Protein levels in mouse m-ICcl2 intestinal epithelial cells, untreated or TNF-treated, and in mouse embryonic fibroblasts (1 to 200 of 400)

m-ICcl2 is an immortalised cell line derived from mouse small intestinal epithelium. It was either left untreated or exposed to a low dose of TNF (5 ng/ml for 8 h), a pro-inflammatory cytokine that activates NF-κB signalling. Mouse embryonic fibroblasts serve as a non-epithelial, mesodermal comparison. The two cell types were grown in different media: the epithelial line in a supplemented DMEM/F12 containing insulin, dexamethasone, transferrin, triiodothyronine and EGF, and the fibroblasts in DMEM with 10% serum.

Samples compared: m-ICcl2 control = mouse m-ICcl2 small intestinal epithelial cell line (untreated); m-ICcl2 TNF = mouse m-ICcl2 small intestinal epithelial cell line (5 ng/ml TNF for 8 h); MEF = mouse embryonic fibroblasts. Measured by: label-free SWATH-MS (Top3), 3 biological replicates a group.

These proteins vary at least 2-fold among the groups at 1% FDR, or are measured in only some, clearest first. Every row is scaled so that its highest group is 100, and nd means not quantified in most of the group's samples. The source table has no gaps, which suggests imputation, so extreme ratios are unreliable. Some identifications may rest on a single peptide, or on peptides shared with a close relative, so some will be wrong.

| Gene name | Protein name | m-ICcl2 control | m-ICcl2 TNF | MEF |
| --- | --- | --- | --- | --- |
| Krt18 | Keratin, type I cytoskeletal 18 | 97 | 100 | 2 |
| Krt8 | Keratin, type II cytoskeletal 8 | 100 | 96 | 2 |
| S100a4 | Protein S100-A4 | 2 | 2 | 100 |
| Tgm2 | Protein-glutamine gamma-glutamyltransferase 2 | 96 | 100 | 4 |
| Sult1d1 | Sulfotransferase 1 family member D1 | 100 | 95 | 2 |
| Pdlim1 | PDZ and LIM domain protein 1 | 4 | 5 | 100 |
| Mt2 | Metallothionein-2 | 91 | 100 | 3 |
| Mt1 | Metallothionein-1 | 84 | 100 | 2 |
| Tagln | Transgelin | 5 | 5 | 100 |
| Bst1 | ADP-ribosyl cyclase/cyclic ADP-ribose hydrolase 2 | 100 | 90 | 5 |
| Bcam | Basal cell adhesion molecule | 100 | 93 | 5 |
| Aif1l | Allograft inflammatory factor 1-like | 96 | 100 | 4 |
| Rbpms | RNA-binding protein with multiple splicing | 100 | 90 | 6 |
| Krt20 | Keratin, type I cytoskeletal 20 | 100 | 90 | 3 |
| Krt7 | Keratin, type II cytoskeletal 7 | 95 | 100 | 7 |
| Idh1 | Isocitrate dehydrogenase [NADP] cytoplasmic | 100 | 88 | 8 |
| Ldhb | L-lactate dehydrogenase B chain | 100 | 98 | 7 |
| Tspan8 | Tetraspanin-8 | 100 | 97 | 7 |
| Atp1b1 | Sodium/potassium-transporting ATPase subunit beta-1 | 100 | 83 | 9 |
| Pcbd1 | Pterin-4-alpha-carbinolamine dehydratase | 100 | 94 | 12 |
| Tpm2 | Tropomyosin beta chain | 12 | 12 | 100 |
| Gstm1 | Glutathione S-transferase Mu 1 | 100 | 91 | 10 |
| Myl9 | Myosin regulatory light polypeptide 9 | 13 | 11 | 100 |
| Gstm2 | Glutathione S-transferase Mu 2 | 100 | 94 | 12 |
| Ly75 | Lymphocyte antigen 75 | 10 | 12 | 100 |
| Scin | Scinderin | 91 | 100 | 14 |
| Fhl1 | Four and a half LIM domains protein 1 | 13 | 12 | 100 |
| Dpysl3 | Dihydropyrimidinase-related protein 3 | 11 | 12 | 100 |
| Cndp2 | Cytosolic non-specific dipeptidase | 100 | 92 | 16 |
| Mme | Neprilysin | 100 | 98 | 11 |
| Akr1c13 | Aldo-keto reductase family 1 member C13 | 98 | 100 | 16 |
| Ca2 | Carbonic anhydrase 2 | 100 | 85 | 12 |
| Aqp1 | Aquaporin-1 | 13 | 10 | 100 |
| Entpd5 | Ectonucleoside triphosphate diphosphohydrolase 5 | 100 | 83 | 13 |
| Lad1 | Ladinin-1 | 100 | 92 | 18 |
| H6pd | GDH/6PGL endoplasmic bifunctional protein | 100 | 94 | 15 |
| Selenbp1 | Methanethiol oxidase | 100 | 90 | 13 |
| Hic2 | Hypermethylated in cancer 2 protein | 95 | 100 | 19 |
| Adh7 | All-trans-retinol dehydrogenase [NAD(+)] ADH7 | 100 | 80 | 12 |
| Grb7 | Growth factor receptor-bound protein 7 | 96 | 100 | 12 |
| Gpd1 | Glycerol-3-phosphate dehydrogenase [NAD(+)], cytoplasmic | 100 | 93 | 16 |
| Egfr | Epidermal growth factor receptor | 95 | 100 | 14 |
| Rdh11 | Retinol dehydrogenase 11 | 100 | 90 | 20 |
| Prdx6 | Peroxiredoxin-6 | 100 | 95 | 21 |
| Hspb1 | Heat shock protein beta-1 | 16 | 17 | 100 |
| Rbm47 | RNA-binding protein 47 | 100 | 85 | 22 |
| Nherf1 | Na(+)/H(+) exchange regulatory cofactor NHE-RF1 | 100 | 91 | 23 |
| Fkbp5 | Peptidyl-prolyl cis-trans isomerase FKBP5 | 100 | 98 | 23 |
| Coa3 | Cytochrome c oxidase assembly factor 3 homolog, mitochondrial | 100 | 85 | 22 |
| Akap12 | A-kinase anchor protein 12 | 100 | 100 | 23 |
| Tgfb1i1 | Transforming growth factor beta-1-induced transcript 1 protein | 18 | 22 | 100 |
| Ftl1 | Ferritin light chain 1 | 100 | 59 | 9 |
| Tubb2b | Tubulin beta-2B chain | 19 | 17 | 100 |
| Cd44 | CD44 antigen | 20 | 24 | 100 |
| Ppl | Periplakin | 100 | 88 | 21 |
| Pla2g4a | Cytosolic phospholipase A2 | 21 | 21 | 100 |
| Fscn1 | Fascin | 27 | 31 | 100 |
| Ank3 | Ankyrin-3 | 100 | 86 | 20 |
| Nudt7 | Peroxisomal coenzyme A diphosphatase NUDT7 | 100 | 86 | 11 |
| Dcxr | L-xylulose reductase | 100 | 97 | 22 |
| Sqle | Squalene monooxygenase | 97 | 100 | 26 |
| Ptgs1 | Prostaglandin G/H synthase 1 | 100 | 85 | 23 |
| Rida | 2-iminobutanoate/2-iminopropanoate deaminase | 100 | 90 | 23 |
| Fahd2a | Oxaloacetate tautomerase Fahd2a, mitochondrial | 100 | 97 | 21 |
| H1-0 | Histone H1.0 | 100 | 89 | 19 |
| Crip2 | Cysteine-rich protein 2 | 93 | 100 | 25 |
| Ppic | Peptidyl-prolyl cis-trans isomerase C | 17 | 13 | 100 |
| Cnn2 | Calponin-2 | 24 | 28 | 100 |
| Itga5 | Integrin alpha-5 | 21 | 24 | 100 |
| Tsc22d1 | TSC22 domain family protein 1 | 95 | 100 | 24 |
| Anxa4 | Annexin A4 | 100 | 96 | 29 |
| Pdxk | Pyridoxal kinase | 100 | 91 | 25 |
| Ctsz | Cathepsin Z | 23 | 27 | 100 |
| Fn1 | Fibronectin | 26 | 29 | 100 |
| Cryz | Quinone oxidoreductase | 98 | 100 | 27 |
| Prxl2a | Peroxiredoxin-like 2A | 100 | 90 | 26 |
| Prom1 | Prominin-1 | 100 | 87 | 21 |
| Nceh1 | Neutral cholesterol ester hydrolase 1 | 100 | 79 | 24 |
| Reep6 | Receptor expression-enhancing protein 6 | 100 | 94 | 25 |
| Galns | N-acetylgalactosamine-6-sulfatase | 100 | 79 | 18 |
| Lrp1 | Prolow-density lipoprotein receptor-related protein 1 | 30 | 22 | 100 |
| Flnc | Filamin-C | 32 | 33 | 100 |
| Aga | N(4)-(beta-N-acetylglucosaminyl)-L-asparaginase | 100 | 86 | 26 |
| Ckap4 | Cytoskeleton-associated protein 4 | 23 | 23 | 100 |
| Hagh | Hydroxyacylglutathione hydrolase, mitochondrial | 100 | 88 | 25 |
| Mcam | Cell surface glycoprotein MUC18 | 31 | 26 | 100 |
| Epb41l2 | Band 4.1-like protein 2 | 31 | 33 | 100 |
| Bphl | Serine hydrolase BPHL | 100 | 87 | 21 |
| Ctsd | Cathepsin D | 100 | 91 | 25 |
| Arhgef16 | Rho guanine nucleotide exchange factor 16 | 100 | 91 | 27 |
| Pepd | Xaa-Pro dipeptidase | 100 | 94 | 28 |
| Pklr | Pyruvate kinase PKLR | 100 | 94 | 31 |
| Tkt | Transketolase | 97 | 100 | 34 |
| Hdac6 | Protein deacetylase HDAC6 | 100 | 94 | 24 |
| Cbr1 | Carbonyl reductase [NADPH] 1 | 100 | 91 | 31 |
| Gpx3 | Glutathione peroxidase 3 | 100 | 67 | 23 |
| Eml2 | Echinoderm microtubule-associated protein-like 2 | 95 | 100 | 32 |
| Acot1 | Acyl-coenzyme A thioesterase 1 | 100 | 97 | 30 |
| Csrp1 | Cysteine and glycine-rich protein 1 | 26 | 27 | 100 |
| Nol4l | Nucleolar protein 4-like | 94 | 100 | 22 |
| Pard6b | Partitioning defective 6 homolog beta | 100 | 91 | 24 |
| Nipsnap1 | Protein NipSnap homolog 1 | 100 | 86 | 28 |
| Prodh | Proline dehydrogenase 1, mitochondrial | 99 | 100 | 32 |
| Isyna1 | Inositol-3-phosphate synthase 1 | 88 | 100 | 29 |
| Flna | Filamin-A | 37 | 39 | 100 |
| Pttg1ip | Pituitary tumor-transforming gene 1 protein-interacting protein | 100 | 80 | 11 |
| Acadl | Long-chain specific acyl-CoA dehydrogenase, mitochondrial | 100 | 91 | 30 |
| Acadm | Medium-chain specific acyl-CoA dehydrogenase, mitochondrial | 100 | 85 | 29 |
| Gsr | Glutathione reductase, mitochondrial | 100 | 95 | 34 |
| Arhgap27 | Rho GTPase-activating protein 27 | 100 | 95 | 25 |
| Ethe1 | Persulfide dioxygenase ETHE1, mitochondrial | 100 | 91 | 38 |
| Cbr4 | 3-oxoacyl-[acyl-carrier-protein] reductase | 100 | 89 | 28 |
| Flnb | Filamin-B | 37 | 36 | 100 |
| Pfkl | ATP-dependent 6-phosphofructokinase, liver type | 100 | 97 | 34 |
| Slc4a4 | Electrogenic sodium bicarbonate cotransporter 1 | 96 | 100 | 32 |
| Lgals3 | Galectin-3 | 95 | 100 | 32 |
| Dhcr24 | Delta(24)-sterol reductase | 100 | 94 | 35 |
| Wars1 | Tryptophan--tRNA ligase, cytoplasmic | 92 | 100 | 34 |
| Txnrd1 | Thioredoxin reductase 1, cytoplasmic | 88 | 100 | 34 |
| Stxbp2 | Syntaxin-binding protein 2 | 99 | 100 | 32 |
| Uap1l1 | UDP-N-acetylhexosamine pyrophosphorylase-like protein 1 | 100 | 100 | 39 |
| Gsta4 | Glutathione S-transferase A4 | 100 | 95 | 34 |
| Ggt1 | Glutathione hydrolase 1 proenzyme | 100 | 72 | 15 |
| Vcl | Vinculin | 39 | 37 | 100 |
| Lgmn | Legumain | 100 | 92 | 30 |
| Mga | MAX gene-associated protein | 99 | 100 | 30 |
| Zyx | Zyxin | 36 | 40 | 100 |
| Kif13a | Kinesin-like protein KIF13A | 99 | 100 | 20 |
| Ech1 | Delta(3,5)-Delta(2,4)-dienoyl-CoA isomerase, mitochondrial | 100 | 80 | 34 |
| Map7d1 | MAP7 domain-containing protein 1 | 28 | 28 | 100 |
| Dhrs4 | Dehydrogenase/reductase SDR family member 4 | 100 | 82 | 28 |
| Asah1 | Acid ceramidase | 100 | 97 | 40 |
| Cystm1 | Cysteine-rich and transmembrane domain-containing protein 1 | 100 | 91 | 35 |
| Kctd12 | BTB/POZ domain-containing protein KCTD12 | 90 | 100 | 30 |
| Fam136a | Protein FAM136A | 100 | 96 | 40 |
| Nop16 | Nucleolar protein 16 | 36 | 36 | 100 |
| Ldlr | Low-density lipoprotein receptor | 34 | 35 | 100 |
| Serpinh1 | Serpin H1 | 41 | 41 | 100 |
| Ddah1 | N(G),N(G)-dimethylarginine dimethylaminohydrolase 1 | 100 | 92 | 39 |
| Gprc5a | Retinoic acid-induced protein 3 | 91 | 100 | 35 |
| Idh2 | Isocitrate dehydrogenase [NADP], mitochondrial | 100 | 89 | 36 |
| Ppa1 | Inorganic pyrophosphatase | 39 | 40 | 100 |
| Neu1 | Sialidase-1 | 100 | 81 | 31 |
| Impdh2 | Inosine-5'-monophosphate dehydrogenase 2 | 37 | 41 | 100 |
| Pawr | PRKC apoptosis WT1 regulator protein | 100 | 99 | 30 |
| Eps8l2 | Epidermal growth factor receptor kinase substrate 8-like protein 2 | 93 | 100 | 36 |
| Nsdhl | Sterol-4-alpha-carboxylate 3-dehydrogenase, decarboxylating | 100 | 91 | 33 |
| Pip4k2c | Phosphatidylinositol 5-phosphate 4-kinase type-2 gamma | 93 | 100 | 33 |
| Gpd1l | Glycerol-3-phosphate dehydrogenase 1-like protein | 100 | 91 | 40 |
| Myof | Myoferlin | 100 | 90 | 42 |
| Acy3 | N-acyl-aromatic-L-amino acid amidohydrolase (carboxylate-forming) | 100 | 84 | 33 |
| Sft2d2 | Vesicle transport protein SFT2B | 87 | 100 | 26 |
| F11r | Junctional adhesion molecule A | 100 | 87 | 32 |
| Ephx1 | Epoxide hydrolase 1 | 100 | 91 | 37 |
| Psph | Phosphoserine phosphatase | 41 | 43 | 100 |
| Vil1 | Villin-1 | 99 | 100 | 37 |
| Hsd17b7 | 3-keto-steroid reductase/17-beta-hydroxysteroid dehydrogenase 7 | 100 | 91 | 33 |
| Aldob | Fructose-bisphosphate aldolase B | 100 | 87 | 35 |
| Rras2 | Ras-related protein R-Ras2 | 100 | 97 | 42 |
| Rab17 | Ras-related protein Rab-17 | 100 | 96 | 24 |
| Srm | Spermidine synthase | 33 | 38 | 100 |
| Pter | N-acetyltaurine hydrolase | 86 | 100 | 35 |
| Epb41l3 | Band 4.1-like protein 3 | 38 | 38 | 100 |
| Fads1 | Acyl-CoA (8-3)-desaturase | 100 | 84 | 36 |
| Ehd2 | EH domain-containing protein 2 | 40 | 46 | 100 |
| Aldh9a1 | 4-trimethylaminobutyraldehyde dehydrogenase | 100 | 95 | 39 |
| Slc35f2 | Solute carrier family 35 member F2 | 100 | 92 | 34 |
| Uchl1 | Ubiquitin carboxyl-terminal hydrolase isozyme L1 | 35 | 37 | 100 |
| Abraxas2 | BRISC complex subunit Abraxas 2 | 87 | 100 | 25 |
| Bag3 | BAG family molecular chaperone regulator 3 | 37 | 37 | 100 |
| Acot13 | Acyl-coenzyme A thioesterase 13 | 100 | 82 | 27 |
| Aldh6a1 | Methylmalonate-semialdehyde/malonate-semialdehyde dehydrogenase [acylating], mitochondrial | 100 | 82 | 34 |
| Gmds | GDP-mannose 4,6 dehydratase | 100 | 97 | 44 |
| Hk1 | Hexokinase-1 | 100 | 93 | 43 |
| Fth1 | Ferritin heavy chain | 100 | 77 | 19 |
| Fkbp11 | Peptidyl-prolyl cis-trans isomerase FKBP11 | 33 | 30 | 100 |
| Gstp1 | Glutathione S-transferase P 1 | 100 | 88 | 39 |
| Ak3 | GTP:AMP phosphotransferase AK3, mitochondrial | 100 | 89 | 39 |
| Maoa | Amine oxidase [flavin-containing] A | 39 | 51 | 100 |
| Hmgcs1 | Hydroxymethylglutaryl-CoA synthase, cytoplasmic | 94 | 100 | 44 |
| Kif11 | Kinesin-like protein KIF11 | 29 | 48 | 100 |
| Lgals3bp | Galectin-3-binding protein | 100 | 88 | 36 |
| Tst | Thiosulfate sulfurtransferase | 100 | 93 | 44 |
| Slc1a5 | Neutral amino acid transporter B(0) | 100 | 99 | 39 |
| Atp6v0a1 | V-type proton ATPase 116 kDa subunit a 1 | 100 | 96 | 39 |
| Misp | Mitotic interactor and substrate of PLK1 | 100 | 89 | 34 |
| Dstn | Destrin | 45 | 46 | 100 |
| Aldh4a1 | Delta-1-pyrroline-5-carboxylate dehydrogenase, mitochondrial | 100 | 83 | 36 |
| Nit1 | Deaminated glutathione amidase | 100 | 93 | 35 |
| Tpd52 | Tumor protein D52 | 97 | 100 | 37 |
| Asns | Asparagine synthetase [glutamine-hydrolyzing] | 42 | 44 | 100 |
| Fdps | Farnesyl pyrophosphate synthase | 93 | 100 | 45 |
| Aldoc | Fructose-bisphosphate aldolase C | 100 | 82 | 38 |
| Wdr1 | WD repeat-containing protein 1 | 46 | 49 | 100 |
| Mospd2 | Motile sperm domain-containing protein 2 | 99 | 100 | 28 |
| Twf2 | Twinfilin-2 | 37 | 38 | 100 |
| Hadh | Hydroxyacyl-coenzyme A dehydrogenase, mitochondrial | 100 | 86 | 44 |
| Lactb2 | Endoribonuclease LACTB2 | 98 | 100 | 37 |
| Eea1 | Early endosome antigen 1 | 36 | 41 | 100 |
| Samhd1 | Deoxynucleoside triphosphate triphosphohydrolase SAMHD1 | 43 | 49 | 100 |

The epithelial keratins 8, 18, 20 and 7 are high in both m-ICcl2 groups and close to background in the fibroblasts. S100A4, transgelin, tropomyosin beta, myosin light chain 9 and filamin-B instead peak in the fibroblasts, as expected for mesenchymal cells. Untreated and TNF-treated m-ICcl2 cells differ little, so most of the variation here reflects cell type, and possibly culture medium, rather than the cytokine.